**Whole-cell proteome of cultured primary mouse mast cells under IgE, HSA, IL-4 and IL-33 treatments [1-224 of 1796]**

Primary mouse mast cells were grown in culture and lysed whole after being left untreated or exposed to HSA, IgE, IL-4, or combinations of IgE, IL-4 and IL-33. IgE binds the high-affinity receptor FcεRI on mast cells, and cross-linking by antigen triggers degranulation. IL-4 is a type 2 cytokine that signals through STAT6. IL-33 is an alarmin that acts on mast cells through its receptor ST2.

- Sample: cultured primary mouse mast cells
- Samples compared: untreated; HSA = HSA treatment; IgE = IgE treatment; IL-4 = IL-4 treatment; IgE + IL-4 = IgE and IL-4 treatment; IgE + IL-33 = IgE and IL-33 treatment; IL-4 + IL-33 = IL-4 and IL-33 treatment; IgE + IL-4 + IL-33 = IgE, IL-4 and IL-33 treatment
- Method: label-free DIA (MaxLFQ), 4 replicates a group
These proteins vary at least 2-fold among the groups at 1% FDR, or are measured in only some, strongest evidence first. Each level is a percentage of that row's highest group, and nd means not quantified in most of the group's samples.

symbol,description,untreated,HSA,IgE,IL-4,IgE + IL-4,IgE + IL-33,IL-4 + IL-33,IgE + IL-4 + IL-33
Entpd1,Ectonucleoside triphosphate diphosphohydrolase 1,6,5,6,96,100,3,62,52
Igfbp5,Insulin-like growth factor-binding protein 5,8,11,8,98,100,6,81,96
Steap3,Metalloreductase STEAP3,7,7,6,70,96,6,94,100
Cyba,Cytochrome b-245 light chain,12,12,11,11,10,81,90,100
Gng12,Guanine nucleotide-binding protein G(I)/G(S)/G(O) subunit gamma-12,10,9,7,100,98,4,75,45
Dok2,Docking protein 2,11,13,14,98,94,12,100,100
Ednra,Endothelin-1 receptor,10,12,18,58,100,4,50,69
Clec10a,C-type lectin domain family 10 member A,45,59,32,100,81,6,57,22
Cracd,Capping protein-inhibiting regulator of actin dynamics,27,28,26,81,100,11,40,44
Cep120,Centrosomal protein of 120 kDa,30,27,29,35,100,9,8,4
Lif,Leukemia inhibitory factor,10,9,9,92,100,13,92,88
Pcp4l1,Purkinje cell protein 4-like protein 1,55,49,51,6,11,100,13,20
Sytl2,Synaptotagmin-like protein 2,30,33,36,10,12,100,24,28
Ppfibp2,Liprin-beta-2,18,16,16,17,15,100,71,59
Ndfip2,NEDD4 family-interacting protein 2,17,19,12,56,68,17,94,100
Ehd1,EH domain-containing protein 1,15,15,13,18,16,100,70,75
Ndfip1,NEDD4 family-interacting protein 1,14,18,13,65,98,15,89,100
Ulbp1,UL16-binding protein 1,28,30,23,96,100,16,69,52
Laptm5,Lysosomal-associated transmembrane protein 5,18,19,19,65,75,20,100,100
Rnf128,E3 ubiquitin-protein ligase RNF128,20,23,24,72,100,19,83,91
Gcsam,Germinal center-associated signaling and motility protein,15,20,19,62,100,11,32,42
Fv4,Retrovirus-related Env polyprotein from Fv-4 locus,20,20,23,90,100,18,87,85
Relt,Tumor necrosis factor receptor superfamily member 19L,22,23,nd,83,96,15,100,78
Akr1c12,Aldo-keto reductase a,10,14,13,28,21,55,100,61
Calca,Calcitonin,13,15,16,24,20,39,100,94
Tmem59,Transmembrane protein 59,21,24,23,89,80,19,100,82
Cpa3,Mast cell carboxypeptidase A,41,48,43,73,100,13,23,28
Jak1,Tyrosine-protein kinase JAK1,27,28,25,72,77,27,93,100
Slc18a2,Synaptic vesicular amine transporter,22,27,23,59,100,19,56,56
Lrp12,Low-density lipoprotein receptor-related protein 12,27,26,25,89,92,22,100,86
Entpd3,Ectonucleoside triphosphate diphosphohydrolase 3,23,29,29,82,100,18,65,55
Spred1,"Sprouty-related, EVH1 domain-containing protein 1",26,28,21,75,83,23,100,82
Itgb2,Integrin beta-2,23,20,19,84,97,20,100,78
Anxa1,Annexin A1,29,25,26,15,20,100,32,35
Il1rl1,Interleukin-1 receptor-like 1,24,28,23,71,86,24,100,98
Lrp10,Low-density lipoprotein receptor-related protein 10,20,23,20,83,90,20,100,85
Stmn2,Stathmin-2,15,21,10,59,60,33,100,82
Sla,Src-like-adapter,25,28,23,97,100,25,95,99
Itm2c,Integral membrane protein 2C,23,26,27,70,98,25,95,100
Camk2d,Calcium/calmodulin-dependent protein kinase type II subunit delta,99,100,78,23,24,74,15,14
Nfkb2,Nuclear factor NF-kappa-B p100 subunit,40,36,37,27,30,100,73,75
Src,Proto-oncogene tyrosine-protein kinase Src,28,29,26,81,100,19,46,57
Tanc2,Protein TANC2,22,28,22,81,77,38,100,80
Myh10,Myosin-10,31,33,32,20,25,100,30,33
Pex5l,PEX5-related protein,24,23,23,13,nd,100,12,14
Pld3,5'-3' exonuclease PLD3,21,24,21,44,57,33,94,100
P10404,MLV-related proviral Env polyprotein,22,22,28,87,100,15,58,58
Cntn4,Contactin-4,88,100,100,51,68,26,23,15
Pls3,Plastin-3,23,18,16,75,74,18,83,100
F2r,Proteinase-activated receptor 1,24,22,25,72,100,16,82,89
Ece1,Endothelin-converting enzyme 1,35,36,36,84,100,19,43,40
Kidins220,Kinase D-interacting substrate 220,28,32,28,97,100,26,95,98
Aldh3a1,"Aldehyde dehydrogenase, dimeric NADP-preferring",28,23,24,16,14,100,60,65
Stom,Stomatin,12,18,24,71,100,nd,29,32
Cd69,Early activation antigen CD69,23,23,23,47,50,74,100,96
Cd96,T-cell surface protein tactile,23,24,26,97,100,26,75,53
Tnfrsf1b,Tumor necrosis factor receptor superfamily member 1B,22,26,19,59,52,18,100,68
Megf8,Multiple epidermal growth factor-like domains protein 8,20,26,28,50,100,14,20,18
Tpsab1,Tryptase,26,24,29,nd,10,100,38,59
Cnr2,Cannabinoid receptor 2,nd,16,nd,71,100,19,90,92
Vsig10,V-set and immunoglobulin domain-containing protein 10,20,21,25,55,100,12,29,35
Ptprcap,Protein tyrosine phosphatase receptor type C-associated protein,22,27,25,77,100,18,52,38
Gbp2,Guanylate-binding protein 2,32,33,39,21,27,100,50,49
Tmem248,Transmembrane protein 248,32,32,21,56,66,23,100,84
Gmpr,GMP reductase 1,53,50,40,100,73,19,33,36
Hrh4,Histamine H4 receptor,20,25,24,75,100,14,61,64
Abcg1,ATP-binding cassette sub-family G member 1,17,12,7,81,100,11,84,66
Cerk,Ceramide kinase,51,47,56,71,100,17,45,45
Znrf2,E3 ubiquitin-protein ligase ZNRF2,42,40,37,92,100,26,70,65
Cma1,Chymase,42,50,43,70,100,13,24,29
Bst2,Bone marrow stromal antigen 2,24,28,22,49,59,28,100,86
Cdk18,Cyclin-dependent kinase 18,59,51,42,16,19,100,32,24
Cd276,CD276 antigen,37,43,38,100,98,25,70,52
Tfrc,Transferrin receptor protein 1,33,44,41,71,100,16,63,59
Tnfrsf26,Tumor necrosis factor receptor superfamily member 26,14,19,nd,70,71,nd,100,93
Ppp1r3g,Protein phosphatase 1 regulatory subunit 3G,39,40,45,86,100,23,77,86
Prnp,Major prion protein,18,19,33,98,100,21,75,68
Pcyox1l,Prenylcysteine oxidase 1-like,18,21,26,51,57,16,68,100
Serpine1,Plasminogen activator inhibitor 1,19,17,11,16,12,100,65,32
Gnai1,Guanine nucleotide-binding protein G(i) subunit alpha-1,61,56,46,17,14,100,31,31
Cit,Citron Rho-interacting kinase,100,87,80,39,14,50,37,20
Fam234a,Protein FAM234A,29,31,36,100,93,30,74,60
Mfap3,Microfibril-associated glycoprotein 3,33,38,35,100,92,26,95,79
Abcd4,Lysosomal cobalamin transporter ABCD4,100,78,49,24,19,37,19,18
Egr3,Early growth response protein 3,33,31,57,100,87,12,28,55
Tgfbr2,TGF-beta receptor type-2,33,35,27,72,79,31,100,94
Tnfaip8,Tumor necrosis factor alpha-induced protein 8,32,32,34,94,100,36,92,83
Ltc4s,Leukotriene C4 synthase,12,17,19,51,59,17,64,100
Knl1,Outer kinetochore KNL1 complex subunit KNL1,48,40,40,50,100,17,26,15
Batf,Basic leucine zipper transcriptional factor ATF-like,26,26,30,78,100,20,63,70
Ctsc,Dipeptidyl peptidase 1,23,28,31,52,52,35,82,100
Slc30a2,Proton-coupled zinc antiporter SLC30A2,29,34,36,61,69,41,83,100
Fcer1a,High affinity immunoglobulin epsilon receptor subunit alpha,28,32,34,62,79,36,90,100
Bsg,Basigin,30,34,35,83,100,19,53,46
Il4r,Interleukin-4 receptor subunit alpha,45,46,43,100,90,28,69,68
Ak2,"Adenylate kinase 2, mitochondrial",37,32,37,95,86,37,100,82
Adgrg1,Adhesion G-protein coupled receptor G1,28,31,19,52,49,42,100,85
Ftl1,Ferritin light chain 1,24,23,17,9,10,100,31,41
Slc20a1,Sodium-dependent phosphate transporter 1,32,35,30,50,59,38,98,100
Itm2b,Integral membrane protein 2B,33,36,34,84,100,32,97,90
Efnb2,Ephrin-B2,81,85,100,37,42,48,18,19
Ifih1,Interferon-induced helicase C domain-containing protein 1,46,25,16,57,43,51,100,75
Idh1,Isocitrate dehydrogenase [NADP] cytoplasmic,37,33,35,95,90,33,100,96
Ercc1,DNA excision repair protein ERCC-1,16,18,21,67,100,25,27,25
Svip,Small VCP/p97-interacting protein,37,41,48,68,100,21,40,30
Muc13,Mucin-13,4,3,3,24,5,5,100,7
B2m,Beta-2-microglobulin,16,21,28,39,52,41,93,100
Pilrb,Paired immunoglobulin-like type 2 receptor beta,35,41,35,22,30,100,58,53
Ccdc8,Coiled-coil domain-containing protein 8 homolog,68,72,87,83,100,26,31,38
Ms4a2,High affinity immunoglobulin epsilon receptor subunit beta,29,31,35,65,100,37,94,100
Aplp2,Amyloid beta precursor like protein 2,nd,16,17,81,69,23,100,72
Susd6,Sushi domain-containing protein 6,57,41,35,100,86,21,86,61
Kit,Mast/stem cell growth factor receptor Kit,31,38,37,77,100,27,75,79
Cd37,Leukocyte antigen CD37,27,30,29,41,62,34,88,100
Pgrmc1,Membrane-associated progesterone receptor component 1,31,34,35,75,83,51,100,84
Irak1,Interleukin-1 receptor-associated kinase 1,100,88,96,75,79,22,44,46
Gp1ba,Platelet glycoprotein Ib alpha chain,48,56,46,91,100,26,83,76
Cd300a,CMRF35-like molecule 8,24,31,29,68,65,37,100,78
Syn1,Synapsin-1,31,33,27,13,21,100,38,35
Itga6,Integrin alpha-6,68,75,64,32,34,100,40,36
Tasp1,Threonine aspartase 1,35,39,44,94,100,26,49,40
Cst7,Cystatin-F,23,23,20,36,29,39,74,100
Fas,Tumor necrosis factor receptor superfamily member 6,28,75,nd,56,100,23,28,15
Nectin1,Nectin-1,52,51,57,79,100,18,31,31
Slc7a4,Cationic amino acid transporter 4,36,47,42,71,100,21,56,54
Adam10,Disintegrin and metalloproteinase domain-containing protein 10,47,45,46,98,99,35,100,84
Smad1,Mothers against decapentaplegic homolog 1,84,88,100,79,90,43,34,27
Slc16a6,Monocarboxylate transporter 7,19,28,23,63,67,21,100,92
Mcpt1,Mast cell protease 1,17,19,24,nd,nd,100,71,75
Plxdc2,Plexin domain-containing protein 2,32,40,40,74,100,35,84,89
Tmem104,Transmembrane protein 104,28,36,34,60,100,27,49,53
Spink2,Serine protease inhibitor Kazal-type 2,nd,nd,nd,100,71,nd,44,28
Orc4,Origin recognition complex subunit 4,100,83,62,30,14,37,29,25
Serinc1,Serine incorporator 1,29,38,34,57,75,39,87,100
Abca1,Phospholipid-transporting ATPase ABCA1,16,nd,nd,83,100,nd,70,77
Sqstm1,Sequestosome-1,38,35,34,58,56,45,90,100
Fes,Tyrosine-protein kinase Fes/Fps,100,87,93,39,35,56,39,27
Kif20a,Kinesin-like protein KIF20A,100,80,68,31,15,57,42,16
Fth1,Ferritin heavy chain,34,30,23,14,13,100,35,34
Efcab14,EF-hand calcium-binding domain-containing protein 14,43,51,40,75,100,26,56,46
Gmfg,Glia maturation factor gamma,75,62,81,29,31,100,40,25
Pstpip1,Proline-serine-threonine phosphatase-interacting protein 1,50,49,50,32,33,100,58,52
Stat6,Signal transducer and transcription activator 6,97,95,100,42,45,100,44,39
Tnfaip3,Tumor necrosis factor alpha-induced protein 3,40,41,38,44,41,69,92,100
Tulp3,Tubby-related protein 3,28,30,31,100,87,32,80,65
Pdia4,Protein disulfide-isomerase A4,42,39,44,66,68,46,84,100
Pilra,Paired immunoglobulin-like type 2 receptor alpha,26,33,29,24,26,100,69,50
Avil,Advillin,32,28,24,34,20,100,85,63
Arl15,ADP-ribosylation factor-like protein 15,33,36,32,73,97,37,100,82
Kalrn,Kalirin,83,99,100,48,56,53,34,29
Tm6sf1,Transmembrane 6 superfamily member 1,55,44,61,20,27,100,34,56
Ptk2b,Protein-tyrosine kinase 2-beta,63,63,56,35,34,100,43,43
Slc7a8,Large neutral amino acids transporter small subunit 2,35,46,36,80,100,28,84,95
Inafm2,InaF motif-containing 2,49,56,46,69,100,28,44,39
Ireb2,Iron-responsive element-binding protein 2,49,49,49,83,100,25,78,76
Ptprg,Receptor-type tyrosine-protein phosphatase gamma,39,46,40,85,100,36,75,69
Foxo4,Forkhead box protein O4,45,53,51,95,100,20,56,48
Brwd1,Bromodomain and WD repeat-containing protein 1,39,45,38,87,100,32,76,68
Slc16a1,Monocarboxylate transporter 1,31,41,45,71,100,17,54,73
Tspan4,Tetraspanin-4,32,34,32,63,85,28,60,100
Gxylt1,Glucoside xylosyltransferase 1,98,100,100,73,60,56,34,24
Abracl,Costars family protein ABRACL,26,30,32,43,53,71,100,88
Mcpt2,Mast cell protease 2,50,50,64,23,26,100,70,84
Tars3,"Threonine--tRNA ligase 2, cytoplasmic",88,91,100,63,58,62,36,27
Fgd2,"FYVE, RhoGEF and PH domain-containing protein 2",59,55,59,78,100,26,48,56
Map7,Ensconsin,44,59,48,100,92,29,60,52
Rps28,Small ribosomal subunit protein eS28,14,16,18,51,32,47,100,85
Frmd4a,FERM domain-containing protein 4A,50,52,55,85,100,27,56,58
Lpcat1,Lysophosphatidylcholine acyltransferase 1,85,80,100,33,24,73,46,52
Plxnb3,Plexin-B3,100,77,59,46,35,44,23,18
Tmem127,Transmembrane protein 127,16,19,nd,45,46,nd,83,100
Cadm3,Cell adhesion molecule 3,46,50,44,92,100,34,56,48
Gfi1,Zinc finger protein Gfi-1,84,97,100,73,58,55,30,28
Wwp2,NEDD4-like E3 ubiquitin-protein ligase WWP2,44,46,44,80,76,38,100,94
Dennd6a,Protein DENND6A,69,73,65,78,100,37,29,35
Osm,Oncostatin-M,nd,20,31,59,59,nd,49,100
Rprm,Protein reprimo,34,29,30,89,76,24,100,86
Il27ra,Interleukin-27 receptor subunit alpha,44,40,29,82,95,36,100,80
Spry2,Protein sprouty homolog 2,100,33,13,nd,nd,18,19,20
Tnfsf8,Tumor necrosis factor ligand superfamily member 8,20,24,20,43,64,40,71,100
Syne2,Nesprin-2,100,93,82,58,51,60,38,28
Cuedc1,CUE domain-containing protein 1,43,43,34,91,85,43,100,77
Faah,Fatty-acid amide hydrolase 1,39,39,54,29,47,94,66,100
Fau,Ubiquitin-like FUBI-ribosomal protein eS30 fusion protein,18,27,26,96,55,60,100,72
Ncapd3,Condensin-2 complex subunit D3,100,80,73,55,36,39,38,24
Dtx4,E3 ubiquitin-protein ligase DTX4,nd,nd,nd,56,69,21,89,100
Gp5,Platelet glycoprotein V,37,42,34,81,100,22,87,85
Cryl1,Lambda-crystallin homolog,78,83,100,65,82,64,35,32
Fermt2,Fermitin family homolog 2,30,30,39,56,100,34,28,61
Epha3,Ephrin type-A receptor 3,26,24,38,39,100,17,25,21
Kif21b,Kinesin-like protein KIF21B,99,100,91,66,45,91,42,25
Myo1d,Unconventional myosin-Id,44,51,53,34,36,100,51,57
Qsox1,Sulfhydryl oxidase 1,46,51,47,82,90,32,75,100
Mrgprb2,Mas-related G-protein coupled receptor member B2,47,55,65,49,100,18,84,91
Egr2,E3 SUMO-protein ligase EGR2,20,nd,75,100,93,nd,18,15
Laptm4a,Lysosomal-associated transmembrane protein 4A,35,40,35,76,100,26,75,82
Milr1,Allergin-1,25,33,38,80,88,81,100,82
Csf2rb,Cytokine receptor common subunit beta,40,46,40,96,100,37,80,73
Rpp25,Ribonuclease P protein subunit p25,100,94,88,56,70,98,26,43
A930007A09Rik,RIKEN cDNA A930007A09 gene,32,39,38,75,63,37,100,84
Arl4c,ADP-ribosylation factor-like protein 4C,30,35,44,30,nd,100,55,56
Pold2,DNA polymerase delta subunit 2,92,92,87,43,27,100,68,70
Cdyl,Chromodomain Y-like protein,100,98,80,59,46,75,40,35
Fbrs,Probable fibrosin-1,100,82,79,60,41,59,34,28
Krba1,Protein KRBA1,80,41,87,90,100,nd,52,17
Sorl1,Sortilin-related receptor,23,23,35,nd,14,100,35,40
Tspan13,Tetraspanin-13,49,43,45,68,81,34,80,100
Ginm1,Glycoprotein integral membrane protein 1,35,33,33,91,100,32,91,61
Pik3ip1,Phosphoinositide-3-kinase-interacting protein 1,65,69,93,76,100,49,35,24
Cstb,Cystatin-B,34,36,23,30,33,85,76,100
Mthfsl,5-formyltetrahydrofolate cyclo-ligase,74,62,71,32,17,100,35,66
Tgfbr1,TGF-beta receptor type-1,47,51,39,84,100,36,89,98
Ptgir,Prostacyclin receptor,34,39,34,39,58,38,92,100
Pira2,Paired-Ig-like receptor A2,54,60,41,nd,22,100,51,70
Adgrg6,Adhesion G-protein coupled receptor G6,40,41,54,69,100,31,38,47
Fos,Protein c-Fos,28,37,99,100,90,nd,11,28
Decr1,"2,4-dienoyl-CoA reductase [(3E)-enoyl-CoA-producing], mitochondrial",32,28,35,52,71,42,74,100
Pgm2l1,"Glucose 1,6-bisphosphate synthase",32,40,42,66,72,68,92,100
Pde8a,"High affinity cAMP-specific and IBMX-insensitive 3',5'-cyclic phosphodiesterase 8A",52,47,46,26,19,100,74,70
Colec12,Collectin-12,54,65,47,84,100,24,57,45
Itga9,Integrin alpha-9,42,45,56,56,100,19,28,43
Sephs2,"Selenide, water dikinase 2",65,67,69,75,100,43,35,44
Csf1,Macrophage colony-stimulating factor 1,82,92,92,72,100,52,27,26
Unc13b,Protein unc-13 homolog B,100,97,99,56,48,46,28,28

Entpd1, Igfbp5, Lif and Dok2 stay low in untreated, HSA, IgE and IgE + IL-33 cells but are high in every group that received IL-4, a clear IL-4 signature. Cyba rises only in the three IL-33-containing groups, and calcitonin (Calca) is highest when IL-4 and IL-33 are combined. The mast cell granule protease Cpa3 is highest with IL-4 alone or with IgE + IL-4, but not when IL-33 is added.